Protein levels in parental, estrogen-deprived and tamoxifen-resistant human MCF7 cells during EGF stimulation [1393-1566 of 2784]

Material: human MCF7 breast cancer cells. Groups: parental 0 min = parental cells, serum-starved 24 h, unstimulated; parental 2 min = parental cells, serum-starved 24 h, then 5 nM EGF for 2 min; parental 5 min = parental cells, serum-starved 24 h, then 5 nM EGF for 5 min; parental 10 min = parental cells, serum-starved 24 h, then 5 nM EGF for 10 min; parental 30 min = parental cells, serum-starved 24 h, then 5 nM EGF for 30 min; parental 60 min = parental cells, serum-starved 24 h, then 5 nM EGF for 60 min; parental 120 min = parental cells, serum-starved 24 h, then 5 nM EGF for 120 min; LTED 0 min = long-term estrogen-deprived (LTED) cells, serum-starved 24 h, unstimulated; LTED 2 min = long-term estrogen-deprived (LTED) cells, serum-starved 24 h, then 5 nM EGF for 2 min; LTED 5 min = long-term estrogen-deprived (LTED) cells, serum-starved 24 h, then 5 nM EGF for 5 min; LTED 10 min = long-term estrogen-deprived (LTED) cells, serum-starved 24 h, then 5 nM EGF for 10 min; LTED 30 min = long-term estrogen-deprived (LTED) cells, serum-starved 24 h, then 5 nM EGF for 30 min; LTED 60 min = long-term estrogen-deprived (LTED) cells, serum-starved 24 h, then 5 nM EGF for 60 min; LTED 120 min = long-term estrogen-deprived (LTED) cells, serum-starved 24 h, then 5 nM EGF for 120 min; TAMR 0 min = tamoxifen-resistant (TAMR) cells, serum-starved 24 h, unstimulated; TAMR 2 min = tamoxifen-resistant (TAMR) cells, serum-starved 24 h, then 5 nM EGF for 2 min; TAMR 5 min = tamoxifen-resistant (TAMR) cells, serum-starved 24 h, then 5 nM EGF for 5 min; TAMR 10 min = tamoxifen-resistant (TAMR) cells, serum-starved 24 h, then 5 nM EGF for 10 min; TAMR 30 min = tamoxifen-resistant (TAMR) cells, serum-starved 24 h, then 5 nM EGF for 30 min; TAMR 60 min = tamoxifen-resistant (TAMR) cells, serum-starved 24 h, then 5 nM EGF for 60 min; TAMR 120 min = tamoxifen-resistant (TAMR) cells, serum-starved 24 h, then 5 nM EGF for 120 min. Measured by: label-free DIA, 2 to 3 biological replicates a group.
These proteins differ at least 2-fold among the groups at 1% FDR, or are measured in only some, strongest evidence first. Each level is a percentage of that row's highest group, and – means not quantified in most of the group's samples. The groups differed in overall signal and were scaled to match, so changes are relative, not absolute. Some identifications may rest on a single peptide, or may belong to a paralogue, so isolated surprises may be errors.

Gene	Name	parental 0 min	parental 2 min	parental 5 min	parental 10 min	parental 30 min	parental 60 min	parental 120 min	LTED 0 min	LTED 2 min	LTED 5 min	LTED 10 min	LTED 30 min	LTED 60 min	LTED 120 min	TAMR 0 min	TAMR 2 min	TAMR 5 min	TAMR 10 min	TAMR 30 min	TAMR 60 min	TAMR 120 min
TMEM186	Transmembrane protein 186	74	67	72	64	72	63	62	25	30	34	33	38	40	–	78	100	83	90	90	85	76
EGFL7	Epidermal growth factor-like protein 7	–	–	–	–	–	–	–	–	–	–	–	26	30	–	100	1	2	1	23	22	23
DHX34	Probable ATP-dependent RNA helicase DHX34	77	74	75	77	79	75	76	97	93	96	93	100	96	94	52	48	54	47	46	52	53
ZNF467	Zinc finger protein 467	35	41	38	39	35	30	37	28	30	39	37	33	30	34	91	85	100	95	80	78	84
USP28	Ubiquitin carboxyl-terminal hydrolase 28	94	100	96	94	95	96	89	49	47	43	41	43	44	55	58	57	60	54	56	56	54
YAE1	Protein YAE1 homolog	100	77	79	87	75	76	93	45	38	56	59	68	66	69	36	23	46	–	22	15	–
MRFAP1L2	MORF4 family associated protein 1 like 2	36	32	35	34	33	37	34	100	74	79	83	82	77	85	4	8	18	5	10	9	9
EXOC1	Exocyst complex component 1	66	63	64	63	65	67	65	92	98	95	94	100	100	95	54	54	48	57	58	57	56
HSPE1	10 kDa heat shock protein, mitochondrial	49	50	49	49	49	51	45	51	49	49	54	45	50	57	100	89	80	83	82	87	84
STK4	Serine/threonine-protein kinase 4	85	90	85	90	91	87	90	95	92	93	91	100	88	98	53	50	51	51	56	57	54
PGM3	Phosphoacetylglucosamine mutase	43	44	46	43	46	47	46	100	99	89	90	92	89	84	61	59	63	66	67	66	64
URB1	Nucleolar pre-ribosomal-associated protein 1	84	76	82	82	77	83	82	51	52	50	49	52	55	51	83	100	93	95	98	90	95
APAF1	Apoptotic protease-activating factor 1	61	65	67	70	64	67	70	91	92	97	100	99	92	96	43	44	51	47	51	50	54
GPD2	Glycerol-3-phosphate dehydrogenase, mitochondrial	73	72	72	72	74	73	71	54	53	52	53	51	51	49	91	100	96	92	97	94	93
TTC39B	Tetratricopeptide repeat protein 39B	66	59	51	56	58	66	53	71	73	70	75	78	100	72	–	13	–	20	20	–	–
SAPCD2	Suppressor APC domain-containing protein 2	61	60	57	60	61	57	57	83	96	100	95	92	97	92	27	36	43	31	34	29	34
MAP7D3	MAP7 domain-containing protein 3	83	83	78	78	80	90	82	75	84	91	88	87	97	100	52	41	52	40	50	45	39
APPL2	DCC-interacting protein 13-beta	69	71	68	72	69	73	76	92	85	99	96	95	100	89	53	49	52	50	53	54	58
HEBP2	Heme-binding protein 2	48	50	51	50	54	51	49	100	89	90	88	95	90	90	99	90	86	99	98	99	96
MB	Myoglobin	36	44	34	43	41	38	41	63	55	51	54	49	50	60	100	84	99	92	92	96	98
ZC3H11A	Zinc finger CCCH domain-containing protein 11A	64	59	59	59	57	57	58	54	55	49	53	50	55	56	90	100	94	91	93	90	94
POP1	Ribonucleases P/MRP protein subunit POP1	53	53	54	50	52	48	51	52	53	55	54	51	56	52	87	100	91	96	90	84	92
ST14	Suppressor of tumorigenicity 14 protein	96	96	96	96	96	100	99	82	84	75	77	81	75	74	45	52	61	49	49	49	48
HDAC6	Protein deacetylase HDAC6	74	79	76	77	72	80	82	81	92	95	96	90	100	84	44	41	41	46	40	42	41
MRNIP	MRN complex-interacting protein	96	98	98	98	100	88	98	17	48	44	39	40	49	41	41	38	55	37	35	42	41
NUP42	Nucleoporin NUP42	50	43	42	42	41	38	39	89	91	95	93	95	100	95	48	52	46	43	47	42	55
TES	Testin	82	85	84	80	85	90	86	91	100	98	98	97	96	97	56	48	53	55	52	52	55
TUBB6	Tubulin beta-6 chain	99	100	94	93	96	98	90	85	79	85	85	84	87	82	55	51	48	56	60	56	58
GALC	Galactocerebrosidase	100	78	85	78	83	81	75	74	86	82	74	81	75	78	43	38	44	40	38	36	35
SLC38A1	Sodium-coupled neutral amino acid symporter 1	44	43	43	45	43	38	44	99	97	87	90	100	84	84	67	63	66	68	58	68	60
FBXO46	F-box only protein 46	73	71	60	8	–	53	66	48	70	78	83	97	80	90	44	66	–	73	100	73	56
SYAP1	Synapse-associated protein 1	100	98	97	92	95	97	94	56	56	55	54	51	55	55	59	53	48	57	55	58	57
WDR59	GATOR2 complex protein WDR59	54	62	56	55	54	53	61	100	88	93	89	88	91	82	52	50	50	52	53	48	57
ARHGDIB	Rho GDP-dissociation inhibitor 2	25	30	28	25	26	29	23	35	55	38	24	48	39	–	85	95	72	98	97	67	100
H1-4	Histone H1.4	34	37	37	35	37	36	26	100	95	90	92	82	96	90	83	72	79	77	63	70	70
PPP2R3A	Serine/threonine-protein phosphatase 2A regulatory subunit B'' subunit alpha	100	95	87	99	93	89	93	–	–	14	–	–	–	–	50	59	–	38	58	58	63
SIAE	Sialate O-acetylesterase	72	70	66	76	73	68	72	35	36	37	35	40	36	35	91	80	100	85	91	83	96
NUCB1	Nucleobindin-1	85	81	80	82	80	80	83	51	48	45	47	49	48	44	93	85	100	84	84	76	85
ITPKA	Inositol-trisphosphate 3-kinase A	94	62	51	76	64	88	95	–	–	–	–	16	36	–	96	70	57	95	93	93	100
CENPH	Centromere protein H	83	82	79	84	80	87	89	100	96	94	95	98	96	90	48	52	53	49	50	51	50
MRPL53	Large ribosomal subunit protein mL53	67	64	68	72	68	75	72	51	48	49	41	43	48	46	78	86	100	73	79	76	77
RAD51C	DNA repair protein RAD51 homolog 3	89	85	95	91	92	100	93	86	86	84	87	87	93	81	48	46	46	48	51	44	43
ENDOD1	Endonuclease domain-containing 1 protein	93	88	91	85	85	100	83	43	46	43	41	42	37	40	68	59	63	60	62	62	65
TOB2	Protein Tob2	63	77	74	55	75	49	80	45	100	61	73	76	94	100	–	11	39	–	18	–	24
WDR37	WD repeat-containing protein 37	46	51	51	50	52	49	50	97	91	100	94	93	100	93	56	55	52	58	59	56	62
GALNT14	Polypeptide N-acetylgalactosaminyltransferase 14	44	44	46	41	39	41	39	51	38	46	46	44	45	40	77	95	100	89	80	81	100
CTBS	Di-N-acetylchitobiase	100	95	86	98	81	89	80	–	26	23	–	–	–	–	71	74	75	69	54	80	69
TNFRSF10A	Tumor necrosis factor receptor superfamily member 10A	37	34	38	35	32	33	37	38	46	37	26	36	37	31	83	83	100	76	75	69	71
BOLA1	BolA-like protein 1	89	90	100	90	92	88	94	49	58	61	56	58	61	57	43	46	54	46	50	36	49
TSPYL1	Testis-specific Y-encoded-like protein 1	67	62	62	64	58	64	64	90	88	94	98	96	98	100	48	43	48	45	47	46	48
TBL1X	F-box-like/WD repeat-containing protein TBL1X	96	97	89	91	97	99	100	76	75	75	78	79	76	76	49	49	57	48	45	47	49
GOSR2	Golgi SNAP receptor complex member 2	76	75	72	68	69	76	72	47	50	50	49	51	52	51	95	100	93	96	99	89	97
EEPD1	Endonuclease/exonuclease/phosphatase family domain-containing protein 1	84	100	68	88	85	79	90	–	–	16	–	43	24	–	51	80	79	59	75	63	50
PARP16	Protein mono-ADP-ribosyltransferase PARP16	48	38	51	45	53	46	50	90	91	96	82	95	85	84	80	80	100	84	74	81	77
PHLDA2	Pleckstrin homology-like domain family A member 2	34	28	22	–	24	38	39	75	72	64	70	100	77	92	–	–	–	–	–	–	20
APOL2	Apolipoprotein L2	88	100	92	81	86	90	92	52	48	47	46	44	41	41	46	52	51	47	49	45	54
LRATD2	Protein LRATD2	49	49	50	49	52	51	51	81	81	84	80	83	80	77	96	94	98	98	99	99	100
DNAJC1	DnaJ homolog subfamily C member 1	59	57	56	57	50	57	57	53	52	52	53	51	46	49	94	95	100	100	93	90	97
NINJ1	Ninjurin-1	30	34	35	36	35	22	29	36	46	48	49	44	40	42	100	85	85	88	78	52	82
CRELD1	Protein disulfide isomerase CRELD1	39	49	33	38	42	49	49	94	78	97	96	100	94	87	43	39	55	48	39	46	49
TEX261	Protein TEX261	47	41	54	65	45	35	65	19	3	48	57	47	46	46	61	69	–	98	64	100	65
SLC25A46	Mitochondrial outer membrane protein SLC25A46	38	18	44	56	45	23	49	–	8	13	–	–	–	55	100	95	85	74	81	78	79
CDC42EP1	Cdc42 effector protein 1	54	47	54	51	50	47	46	38	37	40	38	36	41	42	89	100	77	92	92	84	86
FEM1B	Protein fem-1 homolog B	86	94	88	98	93	95	97	67	99	100	95	96	100	88	37	35	58	42	49	40	42
SMARCA2	SWI/SNF-related matrix-associated actin-dependent regulator of chromatin subfamily A member 2	52	50	51	51	51	50	52	100	93	96	98	93	99	100	56	54	59	47	51	52	51
MAGED4	Melanoma-associated antigen D4	100	90	91	86	82	84	93	40	29	38	42	13	56	43	–	–	–	–	–	–	–
ARVCF	Splicing regulator ARVCF	73	74	72	76	76	65	73	93	97	95	100	98	97	97	46	48	51	43	50	44	47
ATP5ME	ATP synthase F(0) complex subunit e, mitochondrial	42	47	48	52	55	56	53	61	46	54	55	53	49	61	86	83	82	86	82	100	91
GDE1	Glycerophosphodiester phosphodiesterase 1	60	71	68	72	69	69	72	42	43	42	44	41	39	42	95	90	98	100	89	81	96
SINHCAF	SIN3-HDAC complex-associated factor	92	75	80	83	90	77	100	59	73	64	72	69	70	91	35	34	59	32	34	34	49
PARVA	Alpha-parvin	54	53	48	54	50	53	54	100	97	97	96	97	96	96	63	66	68	63	69	65	68
RNF41	E3 ubiquitin-protein ligase NRDP1	45	52	46	51	41	45	46	93	74	64	99	90	89	100	–	40	43	35	32	37	38
CMC1	COX assembly mitochondrial protein homolog	50	55	54	52	56	55	54	100	100	98	98	92	99	98	53	53	47	46	54	46	51
SLC4A2	Anion exchange protein 2	91	95	91	94	96	88	95	100	99	95	97	99	93	92	51	48	54	52	55	51	55
ECH1	Delta(3,5)-Delta(2,4)-dienoyl-CoA isomerase, mitochondrial	50	51	52	53	53	54	55	79	78	75	77	74	75	75	84	95	100	90	93	98	95
RPP25	Ribonuclease P protein subunit p25	70	72	71	74	71	70	68	56	49	57	57	52	51	53	96	100	93	96	93	82	93
PEX10	Peroxisome biogenesis factor 10	–	26	–	24	20	22	21	100	63	83	82	66	57	50	36	27	46	36	36	30	30
RICTOR	Rapamycin-insensitive companion of mTOR	59	57	57	56	55	50	61	83	82	83	87	87	82	78	85	96	100	93	95	97	98
WDFY3	WD repeat and FYVE domain-containing protein 3	64	59	61	63	59	67	62	98	93	100	92	100	90	83	36	52	53	47	42	43	48
SDHC	Succinate dehydrogenase cytochrome b560 subunit, mitochondrial	96	73	98	99	96	100	89	38	37	41	37	44	44	37	74	85	98	95	94	87	92
TPRN	Taperin	41	43	37	44	39	39	41	54	56	57	59	54	53	51	100	100	72	89	88	82	88
CST3	Cystatin-C	100	89	86	86	87	92	91	61	61	65	59	58	66	64	42	35	41	36	39	31	36
SLC6A6	Sodium- and chloride-dependent taurine transporter	33	40	42	36	33	31	37	30	45	43	39	36	38	37	77	82	100	91	91	66	95
ATP8B1	Phospholipid-transporting ATPase IC	35	30	36	35	41	37	42	33	31	24	21	27	32	23	74	100	99	87	87	94	85
TYRP1	5,6-dihydroxyindole-2-carboxylic acid oxidase	100	89	98	98	100	78	86	–	29	–	29	23	–	–	–	–	–	–	–	–	–
PDLIM1	PDZ and LIM domain protein 1	95	98	91	93	95	100	93	52	49	48	50	50	49	50	57	54	49	55	58	58	54
PSPH	Phosphoserine phosphatase	54	59	56	59	59	59	60	87	87	94	100	87	94	93	59	55	48	59	57	61	57
CHCHD7	Coiled-coil-helix-coiled-coil-helix domain-containing protein 7	78	68	58	59	62	47	62	29	–	21	32	–	14	–	100	79	92	78	82	–	74
MYO5B	Unconventional myosin-Vb	71	70	79	74	76	76	69	76	95	89	93	97	100	82	39	44	36	38	43	41	39
LTBR	Tumor necrosis factor receptor superfamily member 3	38	41	33	46	36	31	36	–	46	17	26	45	–	39	77	81	100	80	72	69	82
CDK10	Cyclin-dependent kinase 10	85	89	100	84	96	94	84	50	14	23	63	67	78	68	69	63	75	77	68	54	75
TGFBR1	TGF-beta receptor type-1	61	53	52	51	48	53	52	96	80	88	100	94	95	95	42	44	38	38	42	34	39
TUT1	Speckle targeted PIP5K1A-regulated poly(A) polymerase	79	78	76	75	77	80	76	93	93	94	92	100	91	97	54	54	48	47	47	48	53
BET1	BET1 homolog	38	36	40	39	40	42	24	89	100	89	68	88	86	85	48	43	43	41	49	33	45
MRPL10	Large ribosomal subunit protein uL10m	81	77	82	71	76	84	77	53	51	50	53	50	55	56	91	96	100	90	93	92	94
EFNA5	Ephrin-A5	53	57	51	61	49	55	56	93	89	96	100	91	94	100	33	–	37	30	27	21	–
NR2C2AP	Nuclear receptor 2C2-associated protein	95	95	93	91	95	100	97	52	45	54	56	47	50	55	71	61	60	67	63	58	70
PRKAG1	5'-AMP-activated protein kinase subunit gamma-1	52	48	51	51	53	52	56	100	100	97	97	98	97	86	59	59	57	63	57	59	58
ABCC3	ATP-binding cassette sub-family C member 3	56	54	48	50	52	56	53	90	65	100	76	96	78	77	–	35	36	27	26	–	–
NAGA	Alpha-N-acetylgalactosaminidase	72	72	76	73	73	71	74	48	52	51	50	52	51	47	91	100	96	90	90	94	86
ARHGAP39	Rho GTPase-activating protein 39	49	52	48	40	46	37	42	64	69	71	68	74	58	74	100	94	90	95	83	87	90
RBM19	Probable RNA-binding protein 19	84	82	82	84	78	74	74	59	57	53	54	54	53	45	100	97	97	82	86	87	76
NUDT6	Nucleoside diphosphate-linked moiety X motif 6	91	95	100	91	93	91	97	84	52	79	85	76	71	76	–	38	42	37	37	–	33
SIDT1	SID1 transmembrane family member 1	48	38	32	33	30	35	30	59	66	75	69	100	99	95	–	22	33	34	–	–	16
CEP97	Centrosomal protein of 97 kDa	100	84	83	87	84	94	84	64	62	72	72	61	66	71	46	48	44	46	52	50	45
POLG2	DNA polymerase subunit gamma-2	90	90	91	96	97	92	89	49	49	50	55	49	55	50	81	91	100	89	94	90	92
LIN7C	Protein lin-7 homolog C	58	60	61	62	62	60	54	100	88	83	91	86	85	86	54	48	51	47	46	54	49
BLOC1S1	Biogenesis of lysosome-related organelles complex 1 subunit 1	86	80	79	78	82	85	86	100	97	94	94	99	98	98	54	50	53	51	54	55	54
GRHL1	Grainyhead-like protein 1 homolog	100	94	86	86	87	91	87	81	81	70	71	79	76	84	47	45	46	47	45	42	42
VPS35L	VPS35 endosomal protein-sorting factor-like	93	91	90	97	94	100	88	45	45	46	51	43	49	47	61	63	68	69	74	70	73
PRRT3	Proline-rich transmembrane protein 3	33	31	23	30	35	20	31	93	57	45	77	86	96	100	62	47	73	46	46	–	68
NEK3	Serine/threonine-protein kinase Nek3	100	85	87	98	92	90	95	53	35	50	54	42	48	53	30	27	–	–	–	–	23
NFATC2	Nuclear factor of activated T-cells, cytoplasmic 2	93	90	100	88	72	78	73	31	–	31	32	–	17	28	–	38	26	–	–	–	–
GGA1	ADP-ribosylation factor-binding protein GGA1	86	80	82	81	84	84	86	48	52	54	50	55	47	47	100	91	93	96	98	99	97
TRAPPC2L	Trafficking protein particle complex subunit 2-like protein	86	91	88	93	100	98	97	65	61	57	61	60	60	55	42	44	47	46	46	48	48
NUDT4	Diphosphoinositol polyphosphate phosphohydrolase 2	25	24	26	22	24	24	25	32	58	44	39	34	34	36	68	91	100	71	74	82	93
ATP9A	Probable phospholipid-transporting ATPase IIA	65	71	71	76	77	69	79	99	99	100	96	88	91	88	41	51	59	51	52	45	47
ZKSCAN1	Zinc finger protein with KRAB and SCAN domains 1	62	62	59	60	60	68	62	100	98	97	94	93	93	98	37	39	52	39	41	42	39
STARD10	START domain-containing protein 10	89	93	93	95	100	98	90	68	63	67	67	66	65	67	51	50	50	59	55	62	60
SUCLG1	Succinate--CoA ligase [ADP/GDP-forming] subunit alpha, mitochondrial	72	73	71	72	72	64	67	50	54	51	54	49	50	53	100	94	98	90	92	80	92
TMED4	Transmembrane emp24 domain-containing protein 4	80	76	79	77	81	74	71	54	52	54	53	49	55	50	87	100	93	90	100	94	94
UQCR11	Cytochrome b-c1 complex subunit 10	83	68	94	81	86	86	51	28	35	9	34	42	31	32	86	50	100	85	76	80	70
MAPK8	Mitogen-activated protein kinase 8	83	100	88	91	92	92	99	46	48	45	48	46	42	43	53	54	54	66	63	65	59
SLC25A11	Mitochondrial 2-oxoglutarate/malate carrier protein	64	58	67	66	64	64	66	46	47	48	51	52	49	44	94	98	93	100	97	97	92
CERS5	Ceramide synthase 5	34	35	46	40	42	41	42	56	59	83	76	100	76	77	25	28	34	33	27	26	30
HINT1	Adenosine 5'-monophosphoramidase HINT1	64	63	57	61	69	61	56	51	47	50	51	44	50	50	100	82	77	90	93	95	88
ARRB2	Beta-arrestin-2	90	91	97	100	97	99	98	54	48	53	57	47	53	50	67	65	61	68	69	73	69
VPS37B	Vacuolar protein sorting-associated protein 37B	37	40	44	41	44	41	45	68	57	65	63	61	58	58	85	85	94	94	86	99	100
GON7	EKC/KEOPS complex subunit GON7	50	44	45	41	39	32	39	100	95	85	91	90	95	94	45	53	45	42	47	41	40
RNF115	E3 ubiquitin-protein ligase RNF115	77	91	82	93	100	87	94	46	21	68	72	51	67	75	27	19	36	23	19	–	30
BRSK2	Serine/threonine-protein kinase BRSK2	30	40	26	50	61	23	36	42	36	40	20	60	19	40	90	90	98	100	94	97	85
SHCBP1	SHC SH2 domain-binding protein 1	32	33	38	35	34	37	39	51	31	32	48	45	46	45	89	99	59	100	94	91	77
ZMYND11	Zinc finger MYND domain-containing protein 11	49	59	55	57	55	54	54	96	92	90	98	94	97	100	59	63	62	59	60	58	64
EEF1B2	Elongation factor 1-beta	79	76	75	72	74	69	74	53	51	47	51	45	49	50	93	96	81	91	95	100	90
TMSB4X	Thymosin beta-4	31	22	19	21	20	28	29	80	81	88	73	65	100	73	40	28	26	26	32	35	30
ARHGAP32	Rho GTPase-activating protein 32	50	45	47	46	46	50	46	63	46	57	68	72	77	100	–	27	23	28	–	–	25
COA3	Cytochrome c oxidase assembly factor 3 homolog, mitochondrial	49	57	55	54	51	58	48	92	100	97	90	95	99	93	76	75	80	70	68	68	70
MYH9	Myosin-9	48	47	47	46	47	47	47	95	100	95	96	92	93	94	55	53	54	53	54	55	55
ERG28	Ergosterol biosynthetic protein 28 homolog	32	39	35	42	39	45	42	65	91	99	91	100	84	74	43	50	54	54	50	35	55
PIP4K2B	Phosphatidylinositol 5-phosphate 4-kinase type-2 beta	46	44	45	48	46	55	47	90	94	90	87	100	93	86	43	40	47	36	40	44	42
FAM204A	Protein FAM204A	21	21	22	24	8	21	9	5	2	–	17	2	2	1	100	6	–	–	–	–	–
TMEM245	Transmembrane protein 245	49	57	52	49	53	51	48	62	65	68	64	72	67	63	90	99	95	95	100	99	95
FNTB	Protein farnesyltransferase subunit beta	96	83	82	100	87	86	92	54	68	71	68	71	73	56	44	36	41	41	47	41	40
MAP3K21	Mitogen-activated protein kinase kinase kinase 21	48	58	43	48	51	34	45	–	–	–	100	92	–	97	22	23	33	23	22	25	22
P4HTM	Transmembrane prolyl 4-hydroxylase	100	87	83	96	90	97	92	42	53	45	48	48	48	44	86	81	79	75	79	70	86
SFN	14-3-3 protein sigma	51	55	56	54	55	57	55	93	100	95	95	95	88	95	53	47	47	52	50	52	53
PRKCA	Protein kinase C alpha type	25	29	40	25	38	22	26	55	49	55	49	54	51	44	83	100	64	78	77	81	84
SLC67A1	Solute carrier family 67 member A1	82	86	88	84	88	91	82	88	95	100	100	84	99	92	43	53	59	50	50	51	44
PTGFRN	Prostaglandin F2 receptor negative regulator	45	46	47	44	47	47	46	61	65	65	65	60	63	64	90	96	100	94	88	95	88
LPCAT1	Lysophosphatidylcholine acyltransferase 1	46	43	50	45	45	48	47	46	56	56	49	62	50	41	73	99	100	100	97	82	93
VRK2	Serine/threonine-protein kinase VRK2	74	59	62	57	61	70	67	100	69	91	75	73	76	75	34	39	32	33	40	43	34
SPINT2	Kunitz-type protease inhibitor 2	97	98	91	92	91	97	100	63	63	65	70	61	63	59	36	45	53	44	46	36	45
TACC3	Transforming acidic coiled-coil-containing protein 3	50	53	50	47	52	53	54	98	96	96	96	93	97	100	61	50	37	53	46	48	51
CENPI	Centromere protein I	71	57	70	58	71	63	69	88	94	91	94	89	100	93	39	40	48	36	40	37	39
NDUFAF1	Complex I intermediate-associated protein 30, mitochondrial	92	91	90	87	90	100	87	47	49	47	50	45	49	55	84	88	86	77	78	85	82
WDR24	GATOR2 complex protein WDR24	48	53	51	45	51	55	55	74	92	90	90	88	95	100	46	46	50	43	47	50	46
NEMP1	Nuclear envelope integral membrane protein 1	33	32	28	34	31	28	35	100	60	57	54	59	52	49	29	25	36	24	21	18	15
SLC35A1	CMP-sialic acid transporter	46	37	42	45	48	39	40	76	71	69	64	69	67	63	92	95	81	100	94	100	89
RNF113A	E3 ubiquitin-protein ligase RNF113A	51	55	57	47	49	55	49	88	92	95	96	88	90	100	73	71	66	77	70	70	72
LRRFIP2	Leucine-rich repeat flightless-interacting protein 2	49	43	51	44	44	47	43	97	89	97	100	97	97	98	53	58	57	62	46	57	57
SLBP	Histone RNA hairpin-binding protein	48	41	35	46	37	48	41	78	89	91	100	92	98	100	86	84	50	84	79	86	77
ADAM9	Disintegrin and metalloproteinase domain-containing protein 9	42	57	46	46	54	43	53	43	50	44	42	46	43	41	90	89	98	100	92	87	99
OSBPL10	Oxysterol-binding protein-related protein 10	58	62	60	59	59	57	57	100	93	94	95	95	88	93	52	48	48	56	52	48	54
KLC4	Kinesin light chain 4	50	53	55	53	56	53	57	95	95	100	96	92	93	97	96	85	93	91	97	88	98
PSMG3	Proteasome assembly chaperone 3	49	52	55	56	54	55	56	100	89	89	87	93	93	85	56	63	57	62	62	65	61
FBXO4	F-box only protein 4	46	53	51	52	52	56	54	98	96	94	98	100	96	92	68	68	70	72	71	75	77
HSD17B8	(3R)-3-hydroxyacyl-CoA dehydrogenase	66	80	74	70	71	72	71	46	45	44	46	46	45	43	92	92	100	92	90	97	97
TC2N	Tandem C2 domains nuclear protein	36	40	41	39	41	44	41	94	100	97	84	100	88	98	49	38	54	45	42	40	46
ARHGEF10	Rho guanine nucleotide exchange factor 10	95	98	95	98	93	99	100	74	77	79	74	75	78	78	60	50	48	53	50	51	50
COQ8A	Atypical kinase COQ8A, mitochondrial	81	81	82	81	85	89	86	48	50	52	51	51	51	51	73	80	100	76	80	78	85
CD63	CD63 antigen	45	32	45	37	43	54	48	91	85	83	83	100	88	80	78	71	93	75	67	70	70
ECD	Protein ecdysoneless homolog	86	91	91	95	100	96	99	70	70	72	70	67	73	75	49	49	53	54	53	50	56
GPN1	GPN-loop GTPase 1	100	89	93	91	93	86	94	71	72	77	79	72	73	71	46	55	48	54	55	52	49
YAP1	Transcriptional coactivator YAP1	100	92	87	86	87	82	85	73	72	75	81	74	80	77	57	48	44	44	45	45	48